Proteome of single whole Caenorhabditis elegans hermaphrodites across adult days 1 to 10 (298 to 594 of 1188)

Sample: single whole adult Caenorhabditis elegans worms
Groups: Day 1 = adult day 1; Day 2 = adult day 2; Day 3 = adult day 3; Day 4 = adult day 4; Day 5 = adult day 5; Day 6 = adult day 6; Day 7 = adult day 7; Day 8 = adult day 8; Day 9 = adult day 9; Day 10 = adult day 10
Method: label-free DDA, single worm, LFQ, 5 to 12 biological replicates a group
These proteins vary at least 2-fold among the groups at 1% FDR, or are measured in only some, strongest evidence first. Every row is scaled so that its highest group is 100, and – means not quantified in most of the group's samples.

Gene	Protein id	Protein	Day 1	Day 2	Day 3	Day 4	Day 5	Day 6	Day 7	Day 8	Day 9	Day 10
alh-12	Q7Z1Q3	Aldedh domain-containing protein	99	94	91	97	94	100	83	66	54	31
rps-17	O01692	Small ribosomal subunit protein eS17	100	55	47	42	40	38	36	31	51	40
rps-21	P49197	Small ribosomal subunit protein eS21	100	50	52	43	44	37	34	18	48	45
rps-11	Q20206	40S ribosomal protein S11	100	51	41	37	32	32	31	33	31	33
lec-4	Q18625	Galectin	31	46	59	66	86	95	91	100	97	80
rps-26	O45499	Small ribosomal subunit protein eS26	100	55	44	36	32	35	36	33	31	32
C31C9.2	O17626	D-3-phosphoglycerate dehydrogenase	100	64	59	54	50	47	44	40	39	29
pck-1	O44906	Phosphoenolpyruvate carboxykinase (GTP)	29	53	77	95	98	100	99	89	80	50
rpl-10a	Q9N4I4	Large ribosomal subunit protein uL1	100	52	44	41	33	32	29	29	33	29
pqn-24	O01876	Prion-like-(Q/N-rich)-domain-bearing protein	–	16	22	34	58	72	92	100	91	99
CELE_F17E9.4	O61522	TransThyretin-Related family domain	11	25	38	27	27	30	36	40	100	69
rpl-15	P91374	Large ribosomal subunit protein eL15	100	45	41	40	36	30	33	33	38	38
rla-2	Q9U1X9	60S acidic ribosomal protein P2	100	63	46	50	55	60	22	12	32	27
CELE_Y22D7AL.10	Q965Q1	10 kDa chaperonin	100	69	50	49	41	38	36	37	34	32
lea-1	H2FLK8	Plant Late Embryo Abundant (LEA) related	32	33	37	46	59	67	79	88	88	100
clik-2	Q09936	Calponin-like protein clik-2	100	65	56	57	39	36	32	38	32	39
CELE_Y53F4B.18	Q9NAB7	Amidase domain-containing protein	31	41	49	67	80	84	75	73	100	86
his-74	Q27532	Histone H3.3-like type 2	100	47	24	26	24	21	37	30	44	84
rps-0	P46769	Small ribosomal subunit protein uS2	100	52	39	37	37	39	32	33	36	33
rpl-23	P48158	Large ribosomal subunit protein uL14	100	54	60	51	38	39	36	30	41	37
col-181	Q2XN04	Col_cuticle_N domain-containing protein	–	–	–	–	100	2	–	–	–	–
CELE_T24H7.9	Q7JPE4	GyrI-like domain-containing protein	32	48	64	72	79	84	92	100	91	61
spds-1	G5EFG3	PABS domain-containing protein	100	91	80	94	73	80	50	46	49	25
ucr-2.1	G5ED31	Ubiquinol-Cytochrome c oxidoReductase complex	100	90	75	76	82	81	62	55	49	32
CELE_Y71H10B.1	Q95X21	Cytosolic purine 5'-nucleotidase	76	100	96	86	67	60	47	46	42	32
gfm-1	Q9XV52	Elongation factor G, mitochondrial	100	75	62	48	43	40	36	32	37	35
nst-1	Q21086	Guanine nucleotide-binding protein-like 3 homolog	100	65	42	32	30	29	36	38	38	46
dct-16	Q9XX57	DAF-16/FOXO Controlled, germline Tumor affecting	55	67	81	93	100	94	71	54	47	31
prmt-1	Q9U2X0	Protein arginine N-methyltransferase 1	100	55	45	31	36	33	34	33	33	35
Y43F8C.13	Q9XWN7	Nucleoside hydrolase	58	75	72	90	91	91	100	84	65	32
asp-3	P55956	Aspartic protease 3	64	80	100	99	75	68	43	20	27	31
ttr-26	Q9XXR5	TransThyretin-Related family domain	–	–	–	16	70	84	100	87	47	66
CELE_F25B4.8	Q8MNR9	CENP-V/GFA domain-containing protein	24	32	54	72	100	99	79	80	42	22
Y52B11A.8	Q9U256	Phospholipase A2-like protein Y52B11A.8	–	23	38	45	57	65	92	100	92	98
acs-13	Q9N302	Arachidonate--CoA ligase	100	75	63	57	50	49	42	64	37	28
CELE_R13H4.2	H9G321	Uncharacterized protein	33	62	92	95	100	95	85	67	93	92
ttr-46	Q22285	Transthyretin-like protein 46	10	9	30	68	60	91	83	47	100	75
C34C12.8	Q18421	GrpE protein homolog, mitochondrial	100	89	56	51	41	37	29	35	35	46
nex-3	Q27473	Annexin	34	34	38	46	72	84	84	77	100	99
hsp-60	P50140	Chaperonin homolog Hsp-60, mitochondrial	100	72	58	51	40	42	39	41	34	37
CELE_Y60A3A.21	Q8I4C1	Conserved secreted protein	–	22	32	40	52	61	86	100	68	62
ZK1073.1	O02485	Uncharacterized protein ZK1073.1	34	37	40	54	70	75	81	100	95	76
crn-2	G5EG18	Cell death-related nuclease 2	30	39	43	25	45	51	72	100	100	83
lbp-6	O01812	Fatty acid-binding protein homolog 6	100	96	73	72	61	54	49	44	40	34
sqd-1	Q8MXR6	Homologous to Drosophila SQD (Squid) protein	100	53	39	34	41	42	34	34	42	47
rps-5	P49041	Small ribosomal subunit protein uS7	100	60	47	42	37	36	34	37	36	38
dig-1	Q09165	Mesocentin	35	34	40	41	50	57	70	74	94	100
C34B2.8	O44955	NADH dehydrogenase [ubiquinone] 1 alpha subcomplex subunit 13	27	27	25	23	59	46	26	18	100	52
hpo-32	P91017	Remorin_C domain-containing protein	13	13	–	–	20	24	36	32	47	100
lron-7	H2L0D5	LRRCT domain-containing protein	72	84	97	100	70	69	60	41	44	29
did-2	Q9TXI3	Doa4-Independent Degradation, homologous to yeast Did2	34	42	47	52	62	63	74	87	100	91
CELE_Y51H7C.13	Q9N3I1	CC domain-containing protein	100	61	40	34	39	36	31	27	32	34
pud-1.2	G5EET8	PUD1_2 domain-containing protein	–	16	70	100	91	82	84	57	38	23
nex-1	G5EEA8	Annexin	35	36	43	55	81	94	91	80	100	90
mrps-9	P34388	Small ribosomal subunit protein uS9m	100	87	67	55	42	38	50	57	35	45
CELE_K01C8.1	Q21080	Threonine ammonia-lyase	57	100	88	85	70	65	36	37	21	–
vgln-1	Q17832	ViGiLN homolog	100	83	74	72	64	60	60	53	45	35
eef-1G	P54412	Probable elongation factor 1-gamma	100	63	57	54	51	49	41	47	31	42
tth-1	O17389	Thymosin beta	31	28	31	36	39	40	73	74	85	100
CELE_Y71F9AL.9	Q9N4I3	CUE domain-containing protein	100	78	70	73	62	65	57	58	48	35
emb-9	P17139	Collagen alpha-1(IV) chain	49	26	22	31	63	72	58	77	91	100
rps-27	Q9TXP0	Small ribosomal subunit protein eS27	100	58	58	57	46	38	30	30	37	37
CELE_M57.2	Q9TYY0	Geranylgeranyl transferase type-2 subunit alpha	35	50	58	65	85	84	85	100	91	80
anc-1	Q9N4M4	Nuclear anchorage protein 1	35	40	48	61	68	74	85	94	100	84
nep-17	O45569	NEPrilysin metallopeptidase family	99	100	69	59	46	53	44	35	43	36
ttr-59	H2KYJ2	TransThyretin-Related family domain	28	31	37	67	85	99	98	61	95	100
mup-4	Q21281	Transmembrane matrix receptor MUP-4	36	42	53	63	72	76	84	84	94	100
ech-7	Q9NEZ8	Enoyl-CoA Hydratase	91	100	79	74	69	68	54	50	27	–
CELE_F53F4.11	Q20720	Ribosomal L1 domain-containing protein	100	75	52	51	38	34	32	43	35	51
tsn-1	Q19328	Staphylococcal nuclease domain-containing protein	100	64	58	56	51	51	51	47	42	36
CELE_W07E11.1	G5EF05	Glutamate synthase (NADH)	37	57	73	79	92	100	99	95	93	63
C16C10.8	Q09464	Uncharacterized protein C16C10.8	100	94	96	78	24	–	–	–	31	38
eef-1B.1	P34460	Probable elongation factor 1-beta/1-delta 1	100	45	33	41	51	47	51	39	27	25
spon-1	Q19305	F-spondin	14	21	26	33	52	59	72	86	83	100
vit-1	P55155	Vitellogenin-1	15	87	92	82	94	100	90	69	89	81
nog-1	O44411	Nucleolar GTP-binding protein 1	100	62	41	42	37	38	51	59	56	71
ule-4	O62053	UPF0375 protein ule-4	11	25	28	35	52	57	70	78	63	100
gld-1	Q17339	Female germline-specific tumor suppressor gld-1	68	100	63	53	33	33	20	24	26	32
CELE_ZC247.1	G5EBP5	63 kDa sperm flagellar membrane protein	34	47	44	57	79	80	74	74	100	77
C29F7.3	O17622	UMP-CMP kinase 1	36	56	66	75	98	100	75	63	57	36
C18B2.5	Q18076	G domain-containing protein	100	75	77	67	65	64	56	48	38	37
pes-9	O18000	M20_dimer domain-containing protein	75	80	75	86	100	95	65	54	69	37
hil-5	O01833	Histone H1.5	100	83	41	30	20	27	31	41	40	74
CELE_K09G1.1	Q9XVL1	MARVEL domain-containing protein	21	36	25	42	38	36	55	70	94	100
sod-1	P34697	Superoxide dismutase [Cu-Zn]	47	37	43	55	81	82	78	79	96	100
fmo-3	G5ECJ8	Dimethylaniline monooxygenase	25	35	46	52	77	80	85	84	100	71
CELE_Y59E9AR.1	G5EBJ8	Major sperm protein	100	43	32	29	21	24	29	30	83	73
ldp-1	Q9GZE9	Lipid droplet localized protein	95	96	100	93	90	74	65	62	48	38
gst-27	Q9NAB3	Glutathione S-Transferase	91	100	80	78	65	59	52	50	44	27
gale-1	Q564Q1	UDP-glucose 4-epimerase	100	90	82	70	65	62	44	33	36	37
oig-2	Q9XWM1	Ig-like domain-containing protein	31	58	74	83	80	86	95	100	87	85
rps-29	P90983	40S ribosomal protein S29	100	59	47	47	44	40	41	30	32	36
prg-1	P90786	Piwi-like protein	32	26	22	19	28	44	22	34	75	100
grd-3	Q9TYW7	Ground-like domain-containing protein	24	90	100	89	78	72	38	31	32	29
C17C3.1	B0M0L9	Palmitoyl-CoA hydrolase	18	27	28	34	41	59	63	75	100	67
CELE_F53F1.2	P91997	Aldo_ket_red domain-containing protein	36	75	76	85	93	100	78	77	73	50
gst-39	Q9NAB0	Glutathione S-Transferase	26	42	64	76	70	80	96	100	65	50
ubxn-6	Q8WTJ4	UBX domain-containing protein 6	39	50	55	53	64	69	93	100	93	100
qdpr-1	Q9XVJ3	Quinoid DihydroPteridine Reductase	26	51	53	66	57	72	84	100	62	47
C07D8.6	P91020	Aldo_ket_red domain-containing protein	66	94	100	100	89	82	72	56	50	39
C32D5.8	Q09489	Thioredoxin domain-containing protein	35	43	49	54	92	96	67	63	100	90
CELE_T20D4.7	P91468	Thioredoxin domain-containing protein	–	–	18	31	72	100	77	53	74	40
exc-15	Q22352	Aldo_ket_red domain-containing protein	79	95	93	100	94	88	74	65	60	38
stdh-1	Q17703	Putative steroid dehydrogenase 1	–	29	37	38	89	100	75	86	96	58
mua-3	P34576	Transmembrane cell adhesion receptor mua-3	25	22	27	33	60	56	74	88	100	98
got-1.2	Q22067	Aspartate aminotransferase, cytoplasmic	100	99	92	98	77	73	77	68	55	40
CELE_K11D12.7	O44622	BPTI/Kunitz inhibitor domain-containing protein	14	23	43	53	57	64	84	75	74	100
irg-3	A0A0M7REP5	Infection Response protein	14	18	63	100	55	68	34	12	–	–
agl-1	O62334	Glycogen debrancher	31	52	69	82	100	98	83	96	87	56
CELE_K08C7.6	G5EBP0	GLPGLI family protein	–	21	24	32	50	60	63	79	70	100
mel-32	P50432	Serine hydroxymethyltransferase	75	100	94	96	88	79	66	59	57	39
rmd-3	Q17510	Regulator of Microtubule Dynamics	42	28	21	20	16	11	–	51	100	100
C04H5.7	A5Z2V2	Toxin	–	26	28	32	88	94	65	49	100	76
acs-19	Q65ZB8	Acetyl-coenzyme A synthetase	93	100	95	81	65	53	33	44	34	26
gpx-5	Q93204	Glutathione peroxidase	30	37	70	92	100	89	71	71	69	71
spp-5	Q86FL8	Saposin B-type domain-containing protein	27	36	42	49	65	67	75	84	79	100
inf-1	P27639	Eukaryotic initiation factor 4A	100	61	57	53	53	53	47	41	43	45
baf-1	Q03565	Barrier-to-autointegration factor 1	35	47	59	71	100	100	44	34	97	91
cct-5	P47209	T-complex protein 1 subunit epsilon	100	78	59	51	47	43	41	41	45	46
acs-1	Q9UAV8	Fatty Acid CoA Synthetase family	62	100	67	69	61	61	49	39	39	33
pat-12	Q95QA6	Protein pat-12	40	46	59	68	67	69	94	100	77	81
txdc-12.2	Q9N5S7	ThioredoXin Domain Containing protein homolog	100	80	73	73	83	79	57	49	42	26
CELE_K07A1.6	P90911	TIL domain-containing protein	–	22	27	33	42	55	73	88	71	100
fard-1	Q9TZL9	Fatty acyl-CoA reductase	97	100	90	86	47	40	42	36	–	–
pqn-52	G4SL51	Prion-like-(Q/N-rich)-domain-bearing protein	40	48	55	57	66	72	79	78	84	100
vha-5	G5EEK9	V-type proton ATPase 116 kDa subunit a 2	37	46	53	58	77	77	76	78	100	88
chil-10	Q18607	Glyco_hydro_18 domain-containing protein	37	43	59	73	85	95	81	92	100	76
clp-7	Q9N4B1	Calpain catalytic domain-containing protein	31	42	58	73	74	75	99	100	89	76
CELE_Y47G6A.15	Q65XX4	DUF148 domain-containing protein	100	58	47	44	34	33	37	37	28	49
tnc-2	Q09665	Troponin C, isoform 2	100	71	56	53	38	43	48	36	28	38
cpn-3	O01542	Calponin-homology (CH) domain-containing protein	35	59	70	82	91	100	75	77	61	66
tkt-1	O17759	Transket_pyr domain-containing protein	100	97	90	86	84	82	59	47	50	41
sysm-1	Q22714	SYstemic Stress signaling Mediator	–	10	48	68	71	63	100	85	28	64
lbp-7	O02323	Fatty acid-binding protein homolog 7	100	81	90	92	94	79	67	61	47	31
smc-3	B2FDA8	Structural maintenance of chromosomes protein 3	–	–	7	9	–	–	–	53	67	100
AC3.5	Q17405	Aminopeptidase-like protein AC3.5	41	53	67	80	90	92	90	92	100	73
rop-1	Q27274	RNA-binding protein RO60	42	54	72	87	100	99	92	83	98	70
mmaa-1	Q22111	Methylmalonic aciduria type A homolog, mitochondrial	79	100	88	79	52	51	–	49	48	27
mua-6	O02365	Intermediate filament protein ifa-2	42	47	61	72	74	75	96	100	94	98
abcf-2	G5EFG4	ABC transporter, class F	100	70	52	47	46	45	43	42	49	47
nduf-7	Q94360	Probable NADH dehydrogenase [ubiquinone] iron-sulfur protein 7, mitochondrial	100	91	77	69	74	69	57	57	56	40
cct-1	P41988	T-complex protein 1 subunit alpha	100	71	67	59	58	50	42	42	53	54
pycr-1	Q21544	Pyrroline-5-carboxylate reductase	100	61	54	60	50	43	50	56	48	41
col-106	Q8MXT6	Col_cuticle_N domain-containing protein	73	100	75	63	69	58	40	31	25	34
CELE_ZK1055.7	O76449	Protein F37C4.5	30	50	69	87	91	85	92	100	70	44
F32A5.4	Q19948	Uncharacterized protein F32A5.4	–	–	–	–	21	22	52	78	61	100
CELE_W08E12.7	Q9N5B3	Peptidase_M24 domain-containing protein	100	77	66	57	45	47	46	42	55	70
rps-25	P52821	Small ribosomal subunit protein eS25	100	55	53	45	41	35	39	41	37	47
slc-25a21	O62347	SLC (SoLute Carrier) homolog	30	48	57	69	73	70	78	94	100	60
CELE_ZK856.7	Q23642	Secreted protein	–	21	35	44	75	96	69	73	100	99
CELE_VF13D12L.3	G5EDW8	Malate dehydrogenase	43	76	86	100	94	89	100	80	48	32
semo-1	Q9XXF9	SELENBP1 ortholog with Methanethiol Oxidase activity	68	100	88	90	96	83	63	68	51	30
xdh-1	O17892	Xanthine dehydrogenase	100	98	87	75	58	55	47	28	–	–
grd-5	O16462	Ground-like domain-containing protein	24	58	57	79	92	87	54	26	100	75
osm-11	O45346	Notch ligand osm-11	21	100	76	56	50	45	29	31	46	64
CELE_F14F9.4	Q9GUC8	IBR domain-containing protein	–	–	20	42	60	55	82	100	68	42
ndx-4	Q9U2M7	Bis(5'-nucleosyl)-tetraphosphatase [asymmetrical]	42	45	65	71	75	79	97	100	97	90
glp-4	Q9U1Q4	Valine--tRNA ligase	100	70	57	54	51	51	48	50	47	43
gln-3	Q9U307	Glutamine synthetase	43	62	79	97	95	100	100	89	60	36
cest-25	Q9BL43	COesterase domain-containing protein	26	39	45	65	87	100	98	95	77	36
snb-1	O02495	Synaptobrevin-1	37	39	62	69	89	84	90	80	100	94
pgp-8	G5EG03	p-GlycoProtein related	24	31	50	63	94	91	85	85	100	63
rnst-2	O61887	Ribonuclease T2 protein rnst-2	49	32	38	40	56	55	80	95	100	94
CELE_F17H10.2	Q2XN01	Transmembrane protein	–	28	33	40	41	47	100	73	73	66
tufm-1	G5ECM6	Elongation factor Tu, mitochondrial	100	71	58	50	43	41	50	55	46	58
phb-2	P50093	Mitochondrial prohibitin complex protein 2	100	76	67	62	47	45	51	54	44	51
his-24	P10771	Histone 24	100	52	49	43	42	39	43	–	21	26
hach-1	Q8MNT7	3-hydroxyisobutyryl-CoA hydrolase, mitochondrial	94	100	90	87	83	76	53	48	48	40
hgo-1	Q9Y041	Homogentisate 1,2-dioxygenase	31	49	63	77	87	97	100	85	86	44
vps-37	O44158	VPS37 C-terminal domain-containing protein	–	22	32	34	55	54	100	73	52	56
CELE_T19D12.4	O76836	VWFA domain-containing protein	45	39	45	50	58	65	59	67	90	100
laf-1	D0PV95	ATP-dependent RNA helicase laf-1	100	70	58	53	46	44	48	44	46	52
dhs-19	Q22392	DeHydrogenases, Short chain	–	34	46	57	65	74	68	72	100	82
asb-1	Q20053	ATP synthase F(0) complex subunit B1, mitochondrial	100	57	42	34	34	40	47	52	44	61
hsp-90	Q18688	Heat shock protein 90	100	61	50	47	47	49	45	46	52	60
acl-1	Q93841	Putative 1-acyl-sn-glycerol-3-phosphate acyltransferase acl-1	60	77	95	100	92	76	67	67	43	42
pck-2	O02286	Phosphoenolpyruvate carboxykinase (GTP)	36	54	69	79	100	100	87	73	98	58
col-159	Q20922	Col_cuticle_N domain-containing protein	100	61	24	–	–	–	–	–	–	–
CELE_Y43F8B.1	B7FAR9	Prion-like-(Q/N-rich)-domain-bearing protein	37	55	62	69	66	65	86	100	85	89
haao-1	Q19341	3-hydroxyanthranilate 3,4-dioxygenase	41	62	75	80	72	78	88	86	94	100
acbp-1	O01805	Acyl-CoA-binding protein homolog 1	100	93	81	73	59	56	46	37	33	32
C36C5.5	O16405	DUF19 domain-containing protein	21	20	39	56	76	93	100	68	94	99
hpo-18	O16298	ATP synthase subunit epsilon, mitochondrial	100	76	67	68	48	54	63	68	38	43
paic-1	Q10457	Probable multifunctional protein ADE2	56	75	93	100	81	70	58	61	40	32
glt-1	Q10901	Excitatory amino acid transporter	–	35	48	67	84	79	98	100	84	59
pqn-22	V6CKH6	ZM domain-containing protein	44	60	70	84	77	79	100	95	86	78
phb-1	Q9BKU4	Mitochondrial prohibitin complex protein 1	100	80	73	62	53	51	55	45	51	56
dao-5	Q9XVS4	Nucleolar protein dao-5	100	81	65	59	43	42	52	61	56	86
tag-196	O16454	Cathepsin F	–	23	29	36	65	56	47	46	88	100
his-11/his-4/his-48/…	P04255	Histone H2B 1	100	71	60	52	37	41	39	56	46	82
hsp-4	P20163	Endoplasmic reticulum chaperone BiP homolog	58	43	46	46	55	59	70	81	86	100
cct-3	Q9N4J8	T-complex protein 1 subunit gamma	100	70	61	54	47	46	51	55	57	55
nlt-1	Q23655	Non-specific lipid-transfer protein-like 1	92	92	88	100	68	60	50	37	58	46
ptps-1	O02058	Putative 6-pyruvoyl tetrahydrobiopterin synthase	–	23	60	81	92	81	92	100	47	40
cct-6	P46550	T-complex protein 1 subunit zeta	100	70	58	53	48	46	50	48	49	56
scm-1	G5EED5	Secretory carrier-associated membrane protein	32	41	81	61	100	91	78	98	46	86
puf-12	Q09622	Pumilio domain-containing protein 12	100	70	55	51	40	41	49	59	66	69
gsnl-1	Q21253	Gelsolin-like protein 1	40	54	67	72	76	89	100	90	82	77
lec-2	Q20684	Galectin	40	54	57	67	68	72	76	80	75	100
enpl-1	Q22235	Endoplasmin homolog	100	62	53	51	47	49	53	54	54	60
C44B7.5	Q18594	Uncharacterized protein C44B7.5	–	23	28	33	34	32	59	53	99	100
rpl-31	Q9U332	Large ribosomal subunit protein eL31	100	48	36	33	30	31	32	39	29	35
nmt-1	P46548	Probable glycylpeptide N-tetradecanoyltransferase	100	75	65	57	62	57	49	43	60	57
art-1	Q9N5Y2	Probable very-long-chain enoyl-CoA reductase art-1	92	100	93	81	73	60	64	56	50	47
C45B2.1	Q95YC6	Neuropeptide-Like Protein	80	100	67	66	58	51	42	42	45	36
CELE_F41E6.12	O16465	DUF19 domain-containing protein	100	53	37	31	27	28	37	50	38	45
gst-13	Q22814	Glutathione S-Transferase	61	77	79	97	100	97	73	46	34	31
umps-1	G5EDZ2	Uridine 5'-monophosphate synthase	100	81	58	62	48	43	57	43	39	42
cct-7	Q9TZS5	T-complex protein 1 subunit eta	100	73	64	55	53	48	54	56	54	56
cah-3	Q27504	Putative carbonic anhydrase 3	38	52	60	74	91	95	93	100	84	72
ngp-1	Q9U365	Nucleolar GTP-binding protein 2	98	85	63	63	46	40	51	64	80	100
ndua-5	Q18359	Probable NADH dehydrogenase [ubiquinone] 1 alpha subcomplex subunit 5	95	100	89	82	61	61	61	68	54	48
rpl-11.1	Q94300	Large ribosomal subunit protein uL5A	100	22	12	13	–	–	–	–	–	–
ssp-9	Q23058	Sperm-specific class P protein 9/11	100	50	33	26	25	27	19	25	84	73
col-140	Q19813	Col_cuticle_N domain-containing protein	26	68	80	87	80	80	98	100	59	76
gcs-1	Q20117	Glutamate--cysteine ligase	44	55	68	81	93	100	85	86	82	73
gpdh-2	P34517	Probable glycerol-3-phosphate dehydrogenase 2	45	64	68	77	83	95	91	100	99	83
heh-1	O17271	Putative protein heh-1	–	13	37	46	67	49	66	48	88	100
cct-2	P47207	T-complex protein 1 subunit beta	100	72	64	57	51	49	53	56	49	50
CELE_T28D6.6	G5EGL2	OBG-type G domain-containing protein	100	91	77	57	46	47	46	52	49	56
cct-8	Q9N358	T-complex protein 1 subunit theta	100	77	59	53	49	51	50	49	51	58
dhs-12	G5EG13	DeHydrogenases, Short chain	48	72	86	85	91	100	93	95	92	100
trip-4	G5EDK1	ASC-1	20	29	35	49	51	55	78	100	65	71
CELE_T13F3.6	O18089	DUF19 domain-containing protein	33	100	74	72	52	50	41	37	25	25
alh-9	P46562	Putative aldehyde dehydrogenase family 7 member A1 homolog	35	61	86	100	91	93	92	88	65	53
C46C2.5	Q9U3M0	DUF19 domain-containing protein	–	18	31	36	58	63	55	65	89	100
sqv-4	Q19905	UDP-glucose 6-dehydrogenase	97	97	100	79	63	59	63	58	49	49
CELE_F20G2.2	Q93545	DeHydrogenases, Short chain	82	97	95	100	92	92	76	73	60	44
CELE_ZK228.3	O46009	Acetyltransf_18 domain-containing protein	37	70	78	90	81	87	100	91	67	40
lntl-1	H2KYP1	LIN-24 (Twenty-four) Like	39	28	37	45	46	55	60	58	94	100
gst-36	Q09607	Probable glutathione S-transferase gst-36	41	50	68	76	80	80	82	71	98	100
zmp-4	Q23227	ZnMc domain-containing protein	30	48	70	84	91	100	88	97	64	62
spl-3	Q966E7	Sphingosine Phosphate Lyase	33	31	44	58	76	85	87	86	100	84
gst-42	Q18938	Probable maleylacetoacetate isomerase	52	65	89	100	100	99	99	77	70	35
pyk-2	D3YT36	Pyruvate kinase	39	56	57	81	97	100	84	82	86	43
cec-5	Q19973	Chromo domain-containing protein	41	34	25	28	39	35	64	86	73	100
rho-1	Q22038	Ras-like GTP-binding protein rhoA	49	52	56	66	99	93	70	63	100	95
CELE_F53H4.2	Q93778	DUF19 domain-containing protein	31	37	39	40	81	97	87	89	100	60
cpr-4	P43508	Cathepsin B-like cysteine proteinase 4	25	18	13	16	29	46	100	89	42	59
mrpl-34	O02220	L51_S25_CI-B8 domain-containing protein	100	88	71	67	50	48	–	–	33	29
nlp-77	Q17698	DUF148 domain-containing protein	27	53	71	86	88	100	86	86	83	82
pud-3	G5EEV5	5C820	–	11	69	84	100	72	85	26	18	8
nra-2	A5JYX8	Nicalin	100	58	54	59	48	46	59	48	43	45
SRP54	G5EE80	Signal recognition particle 54 kDa protein	100	93	72	67	69	65	55	54	45	43
CELE_Y63D3A.7	Q9XWG2	Complex I-B8	100	88	80	76	55	54	54	52	47	49
emb-8	Q09590	NADPH--cytochrome P450 reductase	100	92	86	76	69	65	75	69	59	44
CELE_Y50D4B.4	A0A0K3ASH9	PAW domain-containing protein	21	54	72	82	82	95	87	86	100	87
CELE_F28H7.3	Q19891	Lipase_3 domain-containing protein	35	76	89	100	55	59	25	18	–	–
ugt-62	Q21603	UDP-glucuronosyltransferase	46	41	55	75	97	100	60	62	70	32
pyp-1	Q18680	Inorganic pyrophosphatase 1	55	49	50	59	88	97	71	65	100	81
CELE_F13D12.5	Q19393	Transmembrane protein	31	28	30	34	45	46	42	43	64	100
srp-1	G5EE40	SERPIN domain-containing protein	–	22	38	52	68	80	95	93	96	100
acdh-9	Q95YB2	Acyl CoA DeHydrogenase	44	72	75	81	82	86	78	74	100	88
asp-14	Q94271	Peptidase A1 domain-containing protein	37	64	100	69	27	20	–	–	–	–
got-2.1	O01804	Aspartate aminotransferase	99	100	63	37	53	56	47	62	73	92
ttr-48	Q23378	TransThyretin-Related family domain	22	17	25	41	39	48	78	75	100	89
CELE_F39B2.3	O45496	PKS_ER domain-containing protein	38	72	68	71	71	75	87	100	96	89
pab-1	Q9U302	Polyadenylate-binding protein	100	68	61	56	47	45	48	46	56	65
CELE_Y38H8A.3	O62426	Protein kinase domain-containing protein	71	31	25	23	23	22	22	47	100	96
tram-1	Q9U3P5	Translocating chain-associated membrane protein	59	100	75	27	19	21	45	31	71	–
nsph-4.2	G5ECF8	Nematode Specific Peptide family	100	40	33	30	29	37	21	34	99	97
cysl-3	O01592	Cysteine synthase 3	56	61	84	90	100	92	83	92	64	38
CELE_Y71H2B.4	Q9N4F0	Lipoprotein	–	18	42	56	76	81	57	30	100	92
eif-3.H	O01974	Eukaryotic translation initiation factor 3 subunit H	100	80	88	71	51	46	44	40	66	60
trxr-1	Q17745	Thioredoxin reductase 1	–	38	42	40	53	47	66	54	77	100
hsp-25	Q17849	SHSP domain-containing protein	43	56	83	95	90	79	82	68	100	94
vbh-1	Q95XY1	RNA helicase	100	54	44	40	42	46	44	45	51	62
upb-1	Q19437	CN hydrolase domain-containing protein	37	64	69	82	95	100	88	78	91	54
ard-1	Q19102	Alcohol/Ribitol Dehydrogenase family	89	100	96	86	86	87	61	42	66	60
F38B2.4	Q20140	Adenylate kinase isoenzyme 1	44	67	72	84	90	100	100	77	73	62
CELE_ZK1058.9	C9IY22	Uncharacterized protein	48	69	73	88	86	89	100	96	91	97
lbp-5	O01814	Fatty acid-binding protein homolog 5	94	93	98	100	81	71	75	81	57	42
CELE_R53.5	Q22020	Peroxiredoxin-like 2 activated in M-CSF stimulated monocytes	46	52	59	62	67	85	84	82	90	100
lbp-1	Q20223	Fatty acid-binding protein homolog 1	–	24	33	44	66	73	55	50	100	97
elo-1	G5EEE5	Long chain fatty acid elongase 1	94	100	85	73	54	54	59	51	39	46
CELE_ZK899.2	Q23660	Acyltransferase 3 domain-containing protein	41	39	56	63	80	61	97	88	100	68
ubc-18	Q21633	Ubiquitin-conjugating enzyme E2 ubc-18	44	58	64	64	93	100	54	54	87	87
atp-4	O16517	ATP synthase-coupling factor 6, mitochondrial	100	88	77	65	53	58	65	67	47	57
nsph-3.1	Q9XW38	Nematode Specific Peptide family	100	60	36	37	39	23	31	38	94	79
hpd-1	Q22633	4-hydroxyphenylpyruvate dioxygenase	67	85	92	100	98	95	75	59	60	35
dpf-5	Q9TYX1	Acylaminoacyl-peptidase	49	64	58	65	85	98	93	91	100	92
CELE_ZK792.5	Q23591	Nucleolar protein 9	95	95	100	97	71	63	54	31	61	74
C15H9.4	Q18025	Transmembrane and coiled-coil domains protein 2	–	31	41	50	54	55	79	100	87	68
sto-1	Q19200	Stomatin-1	20	37	49	54	59	96	91	86	75	100
vig-1	H2KYR1	HABP4_PAI-RBP1 domain-containing protein	100	52	38	36	37	43	40	42	43	55
grl-16	Q9N2Z3	Ground-like domain-containing protein	100	34	42	46	38	33	27	32	24	31
CELE_Y7A5A.1	Q9XVZ2	Delta(24)-sterol reductase	37	44	67	67	100	99	72	68	79	59
T22D1.3	Q9GZH3	Inosine-5'-monophosphate dehydrogenase	61	45	54	56	61	61	70	77	82	100
clec-65	O45443	C-type LECtin	20	42	69	80	65	60	92	100	–	–
pfd-5	Q21993	Probable prefoldin subunit 5	100	99	85	76	70	68	54	38	59	57
fah-1	Q94272	Fumarylacetoacetase	69	88	86	98	85	84	100	89	64	42
CELE_Y43F4B.5	O45934	Phosphoglucomutase-2	73	81	91	96	100	96	75	58	70	48
pqn-59	O61708	Prion-like (glutamine/asparagine-rich) domain bearing protein pqn-59	97	56	44	39	52	61	43	55	81	100
kin-10	P28548	Casein kinase II subunit beta	20	27	27	28	42	52	57	100	40	35
CELE_H03A11.2	G5EFE3	NLPC_P60 domain-containing protein	35	42	50	57	55	58	90	100	73	58
rml-1	Q9XUS4	UTP--glucose-1-phosphate uridylyltransferase	75	87	89	100	86	87	94	87	66	42
lap-1	P34629	Leucine aminopeptidase 1	100	52	70	66	62	52	56	58	32	41